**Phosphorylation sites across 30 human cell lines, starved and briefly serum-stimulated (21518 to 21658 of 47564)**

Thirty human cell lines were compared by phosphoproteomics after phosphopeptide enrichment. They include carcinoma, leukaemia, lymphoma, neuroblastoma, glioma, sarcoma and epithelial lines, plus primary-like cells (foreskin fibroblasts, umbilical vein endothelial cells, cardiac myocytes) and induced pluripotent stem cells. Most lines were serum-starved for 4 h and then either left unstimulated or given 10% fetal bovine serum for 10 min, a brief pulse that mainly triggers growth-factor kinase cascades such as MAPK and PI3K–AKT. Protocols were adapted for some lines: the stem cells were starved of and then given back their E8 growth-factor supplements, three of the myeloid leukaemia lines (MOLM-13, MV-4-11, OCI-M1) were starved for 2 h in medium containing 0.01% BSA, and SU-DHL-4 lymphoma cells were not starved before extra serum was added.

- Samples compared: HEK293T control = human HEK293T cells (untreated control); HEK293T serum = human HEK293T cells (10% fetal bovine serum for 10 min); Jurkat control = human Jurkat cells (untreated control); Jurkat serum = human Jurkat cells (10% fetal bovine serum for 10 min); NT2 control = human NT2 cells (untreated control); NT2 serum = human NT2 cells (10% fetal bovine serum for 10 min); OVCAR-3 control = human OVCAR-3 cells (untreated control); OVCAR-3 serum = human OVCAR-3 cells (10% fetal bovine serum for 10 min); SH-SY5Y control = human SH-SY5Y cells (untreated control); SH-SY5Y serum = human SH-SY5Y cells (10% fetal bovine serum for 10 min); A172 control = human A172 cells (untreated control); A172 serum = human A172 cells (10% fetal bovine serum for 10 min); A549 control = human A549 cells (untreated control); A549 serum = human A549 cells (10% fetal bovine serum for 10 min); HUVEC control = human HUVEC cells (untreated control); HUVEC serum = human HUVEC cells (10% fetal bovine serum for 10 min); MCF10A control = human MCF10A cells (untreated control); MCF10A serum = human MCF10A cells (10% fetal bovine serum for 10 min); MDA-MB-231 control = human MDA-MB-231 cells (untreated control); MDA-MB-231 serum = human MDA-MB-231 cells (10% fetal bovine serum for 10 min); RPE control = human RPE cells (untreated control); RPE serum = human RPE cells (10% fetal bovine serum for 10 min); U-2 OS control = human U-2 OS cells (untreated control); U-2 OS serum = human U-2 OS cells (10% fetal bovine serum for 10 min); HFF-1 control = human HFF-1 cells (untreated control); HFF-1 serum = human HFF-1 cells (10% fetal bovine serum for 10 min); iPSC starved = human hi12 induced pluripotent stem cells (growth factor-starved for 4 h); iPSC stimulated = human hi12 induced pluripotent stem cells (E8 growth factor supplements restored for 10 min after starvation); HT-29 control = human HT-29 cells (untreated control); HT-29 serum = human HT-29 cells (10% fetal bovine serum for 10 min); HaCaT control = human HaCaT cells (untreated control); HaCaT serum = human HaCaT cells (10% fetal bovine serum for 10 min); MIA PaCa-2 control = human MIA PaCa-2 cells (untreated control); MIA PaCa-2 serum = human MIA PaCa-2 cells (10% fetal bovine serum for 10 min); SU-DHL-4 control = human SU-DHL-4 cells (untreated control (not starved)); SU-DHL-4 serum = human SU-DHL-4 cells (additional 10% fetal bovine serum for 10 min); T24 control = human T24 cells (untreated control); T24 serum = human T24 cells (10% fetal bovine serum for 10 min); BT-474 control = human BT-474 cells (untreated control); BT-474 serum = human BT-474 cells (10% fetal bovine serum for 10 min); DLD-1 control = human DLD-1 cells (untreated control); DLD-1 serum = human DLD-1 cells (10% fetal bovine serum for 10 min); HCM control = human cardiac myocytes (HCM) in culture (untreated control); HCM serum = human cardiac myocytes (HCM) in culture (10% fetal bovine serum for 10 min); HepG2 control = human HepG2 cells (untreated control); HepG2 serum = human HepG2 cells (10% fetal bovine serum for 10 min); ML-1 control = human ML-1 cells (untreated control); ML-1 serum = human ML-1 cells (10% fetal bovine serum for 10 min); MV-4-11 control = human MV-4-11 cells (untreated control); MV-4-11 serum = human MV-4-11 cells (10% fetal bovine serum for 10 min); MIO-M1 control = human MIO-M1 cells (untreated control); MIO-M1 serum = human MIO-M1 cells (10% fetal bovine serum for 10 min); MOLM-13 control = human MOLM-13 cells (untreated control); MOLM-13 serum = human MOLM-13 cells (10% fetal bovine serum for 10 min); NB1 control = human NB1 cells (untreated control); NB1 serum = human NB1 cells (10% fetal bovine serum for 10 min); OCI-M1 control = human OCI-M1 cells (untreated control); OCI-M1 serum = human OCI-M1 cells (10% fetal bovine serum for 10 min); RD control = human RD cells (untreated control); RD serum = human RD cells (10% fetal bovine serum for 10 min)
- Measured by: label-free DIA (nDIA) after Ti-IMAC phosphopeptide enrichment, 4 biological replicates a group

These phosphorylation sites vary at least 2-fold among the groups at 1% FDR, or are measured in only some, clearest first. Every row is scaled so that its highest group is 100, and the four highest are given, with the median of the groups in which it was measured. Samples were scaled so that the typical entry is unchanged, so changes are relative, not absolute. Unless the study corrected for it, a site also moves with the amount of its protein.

| gene | site | accession | name | levels |
| --- | --- | --- | --- | --- |
| CDR2L | S304 | Q86X02 | Cerebellar degeneration-related protein 2-like | OVCAR-3 serum (100), NB1 serum (80), NB1 control (74), OVCAR-3 control (61), median of 32 (19) |
| CUX1 | S1054 | P39880 | Homeobox protein cut-like 1 | SU-DHL-4 serum (100), SU-DHL-4 control (86), Jurkat serum (59), Jurkat control (52), median of 30 (10) |
| NCKAP5L | S1280 | Q9HCH0 | Nck-associated protein 5-like | RD control (100), RD serum (85), OVCAR-3 control (73), OVCAR-3 serum (40), median of 30 (14) |
| PLEKHA4 | S552 | Q9H4M7 | Pleckstrin homology domain-containing family A member 4 | HCM control (100), RD control (54), RD serum (50), HCM serum (35), median of 14 (16) |
| CLIP2 | S49 | Q9UDT6 | CAP-Gly domain-containing linker protein 2 | HCM serum (100), HCM control (29), MIO-M1 serum (23), HaCaT serum (16), median of 12 (6) |
| WDR33 | S7 | Q9C0J8 | pre-mRNA 3' end processing protein WDR33 | HEK293T control (100), NT2 control (99), A549 control (93), Jurkat control (82), median of 60 (41) |
| ANKRD11 | S1878 | Q6UB99 | Ankyrin repeat domain-containing protein 11 | HT-29 control (100), HT-29 serum (95), SH-SY5Y control (26), SU-DHL-4 control (24), median of 26 (12) |
| DENND4A | S1589 | Q7Z401 | C-myc promoter-binding protein | HCM serum (100), HCM control (99), SU-DHL-4 control (78), HUVEC control (78), median of 54 (44) |
| SRC | T37 | P12931 | Proto-oncogene tyrosine-protein kinase Src | SH-SY5Y serum (100), SH-SY5Y control (68), A549 serum (41), A549 control (16), median of 14 (8) |
| BMAL1 | S42 | O00327 | Basic helix-loop-helix ARNT-like protein 1 | MCF10A serum (100), MCF10A control (97), U-2 OS serum (77), U-2 OS control (53), median of 46 (17) |
| KMT2D | S4625 | O14686 | Histone-lysine N-methyltransferase 2D | MV-4-11 serum (100), MV-4-11 control (98), HEK293T serum (27), Jurkat serum (26), median of 10 (13) |
| KIF23 | S160 | Q02241 | Kinesin-like protein KIF23 | DLD-1 control (100), MIO-M1 control (98), A549 control (92), OVCAR-3 control (87), median of 60 (35) |
| LRRC47 | S561 | Q8N1G4 | Leucine-rich repeat-containing protein 47 | ML-1 control (100), HepG2 control (96), HCM control (85), RD control (76), median of 56 (25) |
| RPLP2 | S79 | P05387 | Large ribosomal subunit protein P2 | HUVEC control (100), HUVEC serum (94), HCM serum (91), HCM control (74), median of 60 (43) |
| HSPA12B | S29 | Q96MM6 | Heat shock 70 kDa protein 12B | HUVEC control (100), HUVEC serum (47), RD serum (7), RD control (6), median of 8 (2) |
| TRIM29 | S166 | Q14134 | Tripartite motif-containing protein 29 | MCF10A serum (100), HaCaT serum (23), HT-29 control (18), HT-29 serum (12), median of 8 (3) |
| SLC35B2 | S427 | Q8TB61 | Adenosine 3'-phospho 5'-phosphosulfate transporter 1 | ML-1 serum (100), HUVEC serum (99), HepG2 serum (99), HUVEC control (96), median of 60 (53) |
| POLDIP2 | S288 | Q9Y2S7 | Polymerase delta-interacting protein 2 | A549 control (100), A549 serum (98), MIA PaCa-2 serum (79), MCF10A serum (67), median of 14 (45) |
| MED12 | S1258 | Q93074 | Mediator of RNA polymerase II transcription subunit 12 | MIA PaCa-2 serum (100), MIA PaCa-2 control (93), U-2 OS serum (87), MCF10A serum (82), median of 58 (45) |
| CNKSR1 | T293 | Q969H4 | Connector enhancer of kinase suppressor of ras 1 | HT-29 control (100), HT-29 serum (81), MCF10A control (72), MCF10A serum (35), median of 18 (14) |
| PLPBP | S6 | O94903 | Pyridoxal phosphate homeostasis protein | HCM control (100), MIO-M1 serum (75), DLD-1 control (46), DLD-1 serum (34), median of 16 (13) |
| HYPK | S57 | Q9NX55 | Huntingtin-interacting protein K | HCM control (100), HCM serum (60), iPSC starved (29), ML-1 control (26), median of 30 (12) |
| WRNIP1 | S75 | Q96S55 | ATPase WRNIP1 | MIA PaCa-2 serum (100), HepG2 serum (88), HT-29 serum (83), HT-29 control (74), median of 60 (33) |
| SH3BP4 | S241 | Q9P0V3 | SH3 domain-binding protein 4 | OVCAR-3 control (100), OVCAR-3 serum (96), DLD-1 control (79), NT2 control (67), median of 22 (33) |
| EPB41L2 | S7 | O43491 | Band 4.1-like protein 2 | HCM control (100), HCM serum (92), HepG2 control (86), HEK293T control (84), median of 46 (45) |
| MAP4 | T521 | P27816 | Microtubule-associated protein 4 | HFF-1 control (100), HFF-1 serum (91), HUVEC control (52), HUVEC serum (48), median of 60 (14) |
| DHX38 | Y272 | Q92620 | Pre-mRNA-splicing factor ATP-dependent RNA helicase PRP16 | U-2 OS control (100), MIO-M1 control (96), RD control (93), U-2 OS serum (81), median of 18 (31) |
| AHNAK | T5415 | Q09666 | Neuroblast differentiation-associated protein AHNAK | A172 serum (100), HaCaT control (93), T24 serum (92), T24 control (92), median of 24 (22) |
| ELAVL1 | S202 | Q15717 | ELAV-like protein 1 | OCI-M1 control (100), HEK293T control (92), HEK293T serum (92), OCI-M1 serum (91), median of 60 (50) |
| SRRM2 | S2030 | Q9UQ35 | Serine/arginine repetitive matrix protein 2 | NT2 control (100), HEK293T control (77), MCF10A control (65), MV-4-11 serum (59), median of 28 (27) |
| MAST2 | S1032 | Q6P0Q8 | Microtubule-associated serine/threonine-protein kinase 2 | MIA PaCa-2 serum (100), MIA PaCa-2 control (54), T24 serum (39), NT2 control (35), median of 26 (7) |
| RBM14 | S278 | Q96PK6 | RNA-binding protein 14 | MOLM-13 serum (100), MOLM-13 control (82), OCI-M1 serum (38), DLD-1 serum (21), median of 16 (4) |
| CA9 | S448 | Q16790 | Carbonic anhydrase 9 | HepG2 serum (100), A549 serum (60), HepG2 control (57), A549 control (43), median of 10 (13) |
| FNIP2 | S221 | Q9P278 | Folliculin-interacting protein 2 | NB1 serum (100), NB1 control (95), HepG2 serum (42), SH-SY5Y control (40), median of 26 (6) |
| PECAM1 | S653 | P16284 | Platelet endothelial cell adhesion molecule | HUVEC serum (100), HUVEC control (82), MV-4-11 control (5), MV-4-11 serum (4), median of 10 (2) |
| CLCN3 | S745 | P51790 | H(+)/Cl(-) exchange transporter 3 | Jurkat serum (100), Jurkat control (92), NB1 control (52), ML-1 control (52), median of 20 (16) |
| PHACTR1 | S67 | Q9C0D0 | Phosphatase and actin regulator 1 | SH-SY5Y control (100), NT2 control (52), SH-SY5Y serum (44), NT2 serum (28), median of 10 (10) |
| SH3PXD2A | S651 | Q5TCZ1 | SH3 and PX domain-containing protein 2A | MCF10A control (100), RD control (90), MCF10A serum (81), RD serum (76), median of 26 (19) |
| RCC1 | S31 | P18754 | Regulator of chromosome condensation | HEK293T serum (100), HEK293T control (57), DLD-1 control (40), NT2 serum (40), median of 10 (23) |
| KRT8 | S253 | P05787 | Keratin, type II cytoskeletal 8 | HT-29 control (100), HT-29 serum (92), HepG2 control (78), HepG2 serum (72), median of 34 (34) |
| ARHGEF1 | S863 | Q92888 | Rho guanine nucleotide exchange factor 1 | MOLM-13 serum (100), MDA-MB-231 serum (94), MOLM-13 control (89), MDA-MB-231 control (87), median of 60 (28) |
| CLASRP | S285 | Q8N2M8 | CLK4-associating serine/arginine rich protein | HepG2 serum (100), HepG2 control (97), MV-4-11 serum (94), MCF10A control (94), median of 60 (54) |
| PRR12 | Y688 | Q9ULL5 | Proline-rich protein 12 | HFF-1 serum (100), RPE serum (94), SH-SY5Y serum (73), iPSC stimulated (49), median of 46 (12) |
| TCOF1 | S906 | Q13428 | Treacle protein | SU-DHL-4 control (100), HaCaT control (92), SU-DHL-4 serum (90), HaCaT serum (77), median of 60 (29) |
| GAPDH | T184 | P04406 | Glyceraldehyde-3-phosphate dehydrogenase | HFF-1 control (100), HFF-1 serum (85), HCM control (85), HCM serum (64), median of 60 (23) |
| CRTC1 | S113 | Q6UUV9 | CREB-regulated transcription coactivator 1 | SH-SY5Y control (100), HEK293T control (68), SH-SY5Y serum (52), NB1 control (52), median of 24 (20) |
| MSANTD2 | S48 | Q6P1R3 | Myb/SANT-like DNA-binding domain-containing protein 2 | SH-SY5Y control (100), SH-SY5Y serum (77), HUVEC control (76), RPE control (74), median of 60 (33) |
| ANKRD11 | S1692 | Q6UB99 | Ankyrin repeat domain-containing protein 11 | RD control (100), HT-29 control (38), MIO-M1 control (31), MV-4-11 serum (25), median of 36 (8) |
| PLCE1 | S1096 | Q9P212 | 1-phosphatidylinositol 4,5-bisphosphate phosphodiesterase epsilon-1 | HaCaT control (100), HaCaT serum (91), OVCAR-3 control (67), OVCAR-3 serum (66), median of 22 (4) |
| ZNF93 | S604 | P35789 | Zinc finger protein 93 | iPSC starved (100), iPSC stimulated (97), OCI-M1 control (70), OCI-M1 serum (63), median of 12 (15) |
| LRIG1 | S1046 | Q96JA1 | Leucine-rich repeats and immunoglobulin-like domains protein 1 | iPSC stimulated (100), iPSC starved (73), OVCAR-3 control (39), HCM control (39), median of 20 (22) |
| FBRS | S210 | Q9HAH7 | Probable fibrosin-1 | SU-DHL-4 serum (100), SU-DHL-4 control (95), NB1 serum (76), HEK293T control (73), median of 30 (20) |
| DCP1A | T528 | Q9NPI6 | mRNA-decapping enzyme 1A | HUVEC control (100), Jurkat serum (98), Jurkat control (76), T24 control (71), median of 14 (17) |
| HIVEP2 | S406 | P31629 | Transcription factor HIVEP2 | MCF10A control (100), MIO-M1 serum (85), MCF10A serum (80), MIO-M1 control (73), median of 20 (17) |
| FGFR3 | S445 | P22607 | Fibroblast growth factor receptor 3 | HepG2 serum (100), HepG2 control (69), NT2 serum (60), NT2 control (43), median of 20 (8) |
| RBM4 | S334 | Q9BWF3 | RNA-binding protein 4 | SH-SY5Y serum (100), A549 serum (72), NT2 serum (61), iPSC stimulated (60), median of 24 (22) |
| MAP3K2 | S514 | Q9Y2U5 | Mitogen-activated protein kinase kinase kinase 2 | BT-474 serum (100), HepG2 serum (99), BT-474 control (67), HepG2 control (59), median of 28 (12) |
| MED13 | S848 | Q9UHV7 | Mediator of RNA polymerase II transcription subunit 13 | BT-474 serum (100), BT-474 control (89), NB1 serum (87), NB1 control (86), median of 60 (28) |
| MAP9 | S289 | Q49MG5 | Microtubule-associated protein 9 | A172 serum (100), OVCAR-3 serum (94), HEK293T serum (93), OVCAR-3 control (84), median of 34 (16) |
| DLG1 | S575 | Q12959 | Disks large homolog 1 | RPE serum (100), HFF-1 control (94), RPE control (92), A172 serum (85), median of 60 (41) |
| EFHD2 | S74 | Q96C19 | EF-hand domain-containing protein D2 | MDA-MB-231 control (100), T24 control (92), ML-1 serum (81), HT-29 control (78), median of 60 (34) |
| LMO7 | S1539 | Q8WWI1 | LIM domain only protein 7 | HT-29 serum (100), HT-29 control (66), HCM control (57), A172 serum (56), median of 22 (19) |
| SEC22B | Y110 | O75396 | Vesicle-trafficking protein SEC22b | OVCAR-3 serum (100), RPE control (77), MOLM-13 serum (65), HepG2 serum (62), median of 30 (14) |
| TRAF3IP2 | S183 | O43734 | E3 ubiquitin ligase TRAF3IP2 | OVCAR-3 control (100), BT-474 control (97), OVCAR-3 serum (97), SU-DHL-4 serum (59), median of 22 (14) |
| VIM | S34 | P08670 | Vimentin | HFF-1 control (100), HFF-1 serum (56), HCM control (55), HCM serum (48), median of 32 (21) |
| HSPA12B | S46 | Q96MM6 | Heat shock 70 kDa protein 12B | HUVEC control (100), HUVEC serum (63), RD control (8), NT2 control (7), median of 8 (7) |
| CIAPIN1 | S183 | Q6FI81 | Anamorsin | HaCaT control (100), HaCaT serum (65), HEK293T control (60), Jurkat control (58), median of 60 (26) |
| CEP170 | S313 | Q5SW79 | Centrosomal protein of 170 kDa | NB1 control (100), SH-SY5Y serum (72), OCI-M1 control (68), RD serum (58), median of 18 (31) |
| PHF14 | S280 | O94880 | PHD finger protein 14 | HepG2 serum (100), HepG2 control (84), MOLM-13 serum (74), OCI-M1 serum (74), median of 58 (35) |
| ASPSCR1 | S500 | Q9BZE9 | Tether containing UBX domain for GLUT4 | HepG2 serum (100), HepG2 control (93), NB1 serum (59), NB1 control (56), median of 60 (15) |
| CCDC88C | S1444 | Q9P219 | Protein Daple | BT-474 serum (100), NB1 serum (94), NB1 control (69), HUVEC serum (63), median of 32 (20) |
| DCAF5 | T497 | Q96JK2 | DDB1- and CUL4-associated factor 5 | Jurkat control (100), Jurkat serum (91), BT-474 serum (63), BT-474 control (44), median of 16 (19) |
| NONO | T410 | Q15233 | Non-POU domain-containing octamer-binding protein | iPSC stimulated (100), iPSC starved (54), ML-1 control (34), OVCAR-3 control (32), median of 16 (15) |
| CCDC8 | S202 | Q9H0W5 | Coiled-coil domain-containing protein 8 | ML-1 control (100), HEK293T serum (49), HEK293T control (48), ML-1 serum (36), median of 18 (8) |
| PGBD5 | S521 | Q8N414 | PiggyBac transposable element-derived protein 5 | NT2 serum (100), iPSC starved (58), U-2 OS control (55), U-2 OS serum (39), median of 16 (8) |
| YTHDF1 | S291 | Q9BYJ9 | YTH domain-containing family protein 1 | NB1 control (100), BT-474 control (95), NB1 serum (95), BT-474 serum (93), median of 60 (33) |
| ANKRD34A | Y455 | Q69YU3 | Ankyrin repeat domain-containing protein 34A | T24 control (100), MDA-MB-231 control (94), T24 serum (63), MDA-MB-231 serum (63), median of 22 (11) |
| RACGAP1 | T145 | Q9H0H5 | Rac GTPase-activating protein 1 | DLD-1 serum (100), U-2 OS serum (84), MIA PaCa-2 serum (78), BT-474 serum (74), median of 32 (47) |
| FLYWCH2 | T26 | Q96CP2 | FLYWCH family member 2 | NB1 control (100), NB1 serum (60), DLD-1 control (41), DLD-1 serum (28), median of 22 (7) |
| USP36 | S582 | Q9P275 | Ubiquitin carboxyl-terminal hydrolase 36 | Jurkat control (100), MOLM-13 serum (96), HepG2 control (96), MOLM-13 control (93), median of 52 (48) |
| ZDHHC8 | S743 | Q9ULC8 | Palmitoyltransferase ZDHHC8 | NB1 control (100), ML-1 control (99), NB1 serum (72), MIO-M1 control (60), median of 40 (21) |
| BBX | S243 | Q8WY36 | HMG box transcription factor BBX | HT-29 serum (100), HT-29 control (97), HCM serum (93), MCF10A serum (92), median of 60 (33) |
| PTPN14 | S648 | Q15678 | Tyrosine-protein phosphatase non-receptor type 14 | NT2 serum (100), NT2 control (70), A172 serum (11), U-2 OS control (10), median of 16 (5) |
| MEIS1 | S196 | O00470 | Homeobox protein Meis1 | OVCAR-3 control (100), OVCAR-3 serum (55), HEK293T control (37), SH-SY5Y control (23), median of 12 (6) |
| COPB1 | S482 | P53618 | Coatomer subunit beta | MOLM-13 serum (100), MOLM-13 control (83), OCI-M1 control (25), OCI-M1 serum (21), median of 12 (3) |
| ATOSB | S268 | Q7L5A3 | Atos homolog protein B | HCM serum (100), HUVEC serum (92), HUVEC control (76), RPE serum (73), median of 36 (17) |
| SNX14 | S748 | Q9Y5W7 | Sorting nexin-14 | MCF10A serum (100), BT-474 serum (96), NB1 serum (62), OVCAR-3 serum (61), median of 54 (19) |
| CSNK1G1 | S361 | Q9HCP0 | Casein kinase I isoform gamma-1 | SU-DHL-4 serum (100), SU-DHL-4 control (81), OVCAR-3 control (77), ML-1 serum (55), median of 34 (19) |
| HTT | S1874 | P42858 | Huntingtin | U-2 OS serum (100), HUVEC serum (57), iPSC stimulated (50), U-2 OS control (49), median of 58 (18) |
| NEK1 | S299 | Q96PY6 | Serine/threonine-protein kinase Nek1 | HFF-1 serum (100), HFF-1 control (96), HCM serum (40), ML-1 serum (21), median of 20 (4) |
| DCAF1 | S1000 | Q9Y4B6 | DDB1- and CUL4-associated factor 1 | HepG2 serum (100), HepG2 control (88), A549 control (72), MCF10A serum (67), median of 60 (31) |
| HIVEP1 | S65 | P15822 | Zinc finger protein 40 | HepG2 serum (100), NT2 control (64), HUVEC control (59), OVCAR-3 serum (58), median of 32 (24) |
| BCLAF1 | S222 | Q9NYF8 | Bcl-2-associated transcription factor 1 | HepG2 serum (100), HepG2 control (99), HEK293T serum (67), NT2 serum (62), median of 60 (44) |
| LRCH2 | S315 | Q5VUJ6 | Leucine-rich repeat and calponin homology domain-containing protein 2 | HEK293T control (100), HEK293T serum (87), HCM serum (83), T24 control (82), median of 22 (20) |
| BCAS3 | S461 | Q9H6U6 | BCAS3 microtubule associated cell migration factor | RPE serum (100), HFF-1 serum (62), OCI-M1 control (51), U-2 OS serum (47), median of 40 (17) |
| CCDC9 | S362 | Q9Y3X0 | Coiled-coil domain-containing protein 9 | A549 control (100), MDA-MB-231 control (84), A549 serum (77), SU-DHL-4 serum (66), median of 40 (25) |
| BPTF | S216 | Q12830 | Nucleosome-remodeling factor subunit BPTF | SU-DHL-4 control (100), SU-DHL-4 serum (87), HT-29 serum (58), HT-29 control (55), median of 60 (25) |
| TRIM33 | S862 | Q9UPN9 | E3 ubiquitin-protein ligase TRIM33 | NT2 control (100), Jurkat control (95), OCI-M1 control (94), MV-4-11 control (91), median of 60 (53) |
| GATA2 | S290 | P23769 | Endothelial transcription factor GATA-2 | OCI-M1 control (100), OCI-M1 serum (91), MOLM-13 control (65), MOLM-13 serum (42), median of 10 (11) |
| SNX33 | S92 | Q8WV41 | Sorting nexin-33 | A172 control (100), iPSC stimulated (100), HT-29 serum (85), MIO-M1 control (81), median of 42 (51) |
| PRR12 | S1308 | Q9ULL5 | Proline-rich protein 12 | HT-29 control (100), HT-29 serum (96), MV-4-11 serum (62), SH-SY5Y control (61), median of 60 (26) |
| PCBP2 | S111 | Q15366 | Poly(rC)-binding protein 2 | SU-DHL-4 control (100), SU-DHL-4 serum (83), MOLM-13 control (66), MOLM-13 serum (59), median of 16 (14) |
| ARHGAP45 | T86 | Q92619 | Rho GTPase-activating protein 45 | MV-4-11 control (100), MOLM-13 control (54), MOLM-13 serum (43), MV-4-11 serum (30), median of 16 (4) |
| CSNK1D | S396 | P48730 | Casein kinase I isoform delta | NT2 control (100), NB1 control (76), NB1 serum (69), NT2 serum (66), median of 28 (29) |
| ARHGAP17 | S570 | Q68EM7 | Rho GTPase-activating protein 17 | A172 control (100), T24 serum (94), A172 serum (87), NT2 control (62), median of 44 (29) |
| KMT2D | S2274 | O14686 | Histone-lysine N-methyltransferase 2D | MV-4-11 serum (100), MV-4-11 control (92), A549 serum (74), MCF10A serum (70), median of 60 (39) |
| RFLNB | S26 | Q8N5W9 | Refilin-B | A172 control (100), A172 serum (93), U-2 OS control (58), U-2 OS serum (<1) |
| NAP1L4 | Y55 | Q99733 | Nucleosome assembly protein 1-like 4 | MDA-MB-231 serum (100), MDA-MB-231 control (80), SH-SY5Y control (57), A172 control (44), median of 40 (15) |
| ZNF185 | S231 | O15231 | Zinc finger protein 185 | iPSC starved (100), iPSC stimulated (94), MV-4-11 control (19), MV-4-11 serum (11), median of 10 (8) |
| THOC2 | T1285 | Q8NI27 | THO complex subunit 2 | MIA PaCa-2 serum (100), MIA PaCa-2 control (75), T24 control (74), SU-DHL-4 control (73), median of 20 (22) |
| ZC3HC1 | S370 | Q86WB0 | Zinc finger C3HC-type protein 1 | iPSC stimulated (100), iPSC starved (93), NT2 serum (70), NT2 control (70), median of 54 (33) |
| RBM15 | S292 | Q96T37 | RNA-binding protein 15 | MV-4-11 serum (100), MV-4-11 control (96), HEK293T control (88), HEK293T serum (77), median of 48 (21) |
| CRTC1 | S172 | Q6UUV9 | CREB-regulated transcription coactivator 1 | MV-4-11 serum (100), RD serum (80), RD control (69), MV-4-11 control (61), median of 26 (10) |
| DYRK1A | S758 | Q13627 | Dual specificity tyrosine-phosphorylation-regulated kinase 1A | NT2 control (100), NT2 serum (92), Jurkat control (85), Jurkat serum (81), median of 60 (28) |
| PER3 | S1048 | P56645 | Period circadian protein homolog 3 | MOLM-13 serum (100), MOLM-13 control (90), NT2 control (25), NT2 serum (19), median of 10 (6) |
| DCLK1 | S32 | O15075 | Serine/threonine-protein kinase DCLK1 | HCM control (100), HCM serum (89), NB1 serum (58), NB1 control (52), median of 26 (5) |
| CDK7 | S321 | P50613 | Cyclin-dependent kinase 7 | OVCAR-3 control (100), OVCAR-3 serum (91), RD serum (75), RD control (65), median of 60 (28) |
| DEPTOR | S280 | Q8TB45 | DEP domain-containing mTOR-interacting protein | ML-1 control (100), ML-1 serum (87), HT-29 serum (22), MV-4-11 serum (17), median of 12 (15) |
| GYPC | S104 | P04921 | Glycophorin-C | RD serum (100), RD control (89), OCI-M1 control (49), Jurkat serum (49), median of 12 (8) |
| CACNA1C | S1847 | Q13936 | Voltage-dependent L-type calcium channel subunit alpha-1C | HFF-1 serum (100), HFF-1 control (13), HCM serum (9), HCM control (6), median of 6 (6) |
| RABGEF1 | S390 | Q9UJ41 | Rab5 GDP/GTP exchange factor | OCI-M1 control (100), A172 control (98), OCI-M1 serum (92), SU-DHL-4 serum (87), median of 60 (44) |
| OGFR | S484 | Q9NZT2 | Opioid growth factor receptor | HT-29 control (100), HT-29 serum (89), T24 control (79), HaCaT control (67), median of 60 (32) |
| DCLK2 | S362 | Q8N568 | Serine/threonine-protein kinase DCLK2 | A172 control (100), A172 serum (81), SH-SY5Y control (37), SH-SY5Y serum (27), median of 12 (13) |
| MLF2 | S32 | Q15773 | Myeloid leukemia factor 2 | MIA PaCa-2 serum (100), MIA PaCa-2 control (84), OCI-M1 control (27), MIO-M1 control (26), median of 14 (15) |
| BLTP1 | S4308 | Q2LD37 | Bridge-like lipid transfer protein family member 1 | HFF-1 control (100), DLD-1 control (78), DLD-1 serum (64), ML-1 serum (54), median of 30 (16) |
| RASGRP2 | S117 | Q7LDG7 | RAS guanyl-releasing protein 2 | MV-4-11 control (100), MV-4-11 serum (68), MOLM-13 serum (60), MOLM-13 control (23), median of 10 (4) |
| PRP4K | S427 | Q13523 | Serine/threonine-protein kinase PRP4 homolog | Jurkat control (100), Jurkat serum (55), SU-DHL-4 serum (51), HEK293T control (46), median of 48 (16) |
| MTHFSD | S296 | Q2M296 | Methenyltetrahydrofolate synthase domain-containing protein | MDA-MB-231 serum (100), MDA-MB-231 control (75), ML-1 serum (27), ML-1 control (26), median of 6 (26) |
| TRPC6 | S815 | Q9Y210 | Short transient receptor potential channel 6 | HFF-1 control (100), HFF-1 serum (87), iPSC stimulated (11), iPSC starved (11), median of 8 (3) |
| BZW1 | S205 | Q7L1Q6 | eIF5-mimic protein 2 | MOLM-13 serum (100), MOLM-13 control (80), HCM serum (57), HCM control (49), median of 22 (10) |
| RAB8A | T192 | P61006 | Ras-related protein Rab-8A | A172 control (100), A172 serum (89), DLD-1 control (75), SU-DHL-4 control (75), median of 58 (22) |
| ABL2 | S620 | P42684 | Tyrosine-protein kinase ABL2 | NB1 control (100), NB1 serum (83), HUVEC serum (77), HUVEC control (77), median of 60 (31) |
| LSR | S432 | Q86X29 | Lipolysis-stimulated lipoprotein receptor | OVCAR-3 serum (100), DLD-1 serum (75), U-2 OS serum (67), HepG2 serum (50), median of 24 (9) |
| LRCH2 | S333 | Q5VUJ6 | Leucine-rich repeat and calponin homology domain-containing protein 2 | HFF-1 control (100), HFF-1 serum (33), SH-SY5Y serum (31), SH-SY5Y control (24), median of 26 (10) |
| COPB2 | T828 | P35606 | Coatomer subunit beta' | HCM serum (100), HFF-1 serum (54), NB1 serum (53), NB1 control (46), median of 18 (10) |
| PRKCB | S241 | P05771 | Protein kinase C beta type | MOLM-13 serum (100), MOLM-13 control (92), OCI-M1 serum (41), OCI-M1 control (34), median of 8 (30) |
| CTNNA1 | T654 | P35221 | Catenin alpha-1 | BT-474 serum (100), BT-474 control (94), iPSC stimulated (68), iPSC starved (57), median of 10 (28) |
| JMY | S713 | Q8N9B5 | Junction-mediating and -regulatory protein | MIO-M1 serum (100), MIO-M1 control (91), DLD-1 control (85), OVCAR-3 control (80), median of 58 (46) |
| BCR | S463 | P11274 | Breakpoint cluster region protein | HUVEC serum (100), HUVEC control (96), Jurkat serum (38), iPSC stimulated (31), median of 10 (23) |
| SLC4A1AP | S481 | Q9BWU0 | Kanadaptin | NB1 serum (100), NB1 control (38), U-2 OS serum (22), U-2 OS control (16), median of 14 (6) |
| YEATS2 | S575 | Q9ULM3 | YEATS domain-containing protein 2 | NB1 serum (100), HEK293T serum (95), T24 control (93), NT2 control (90), median of 60 (50) |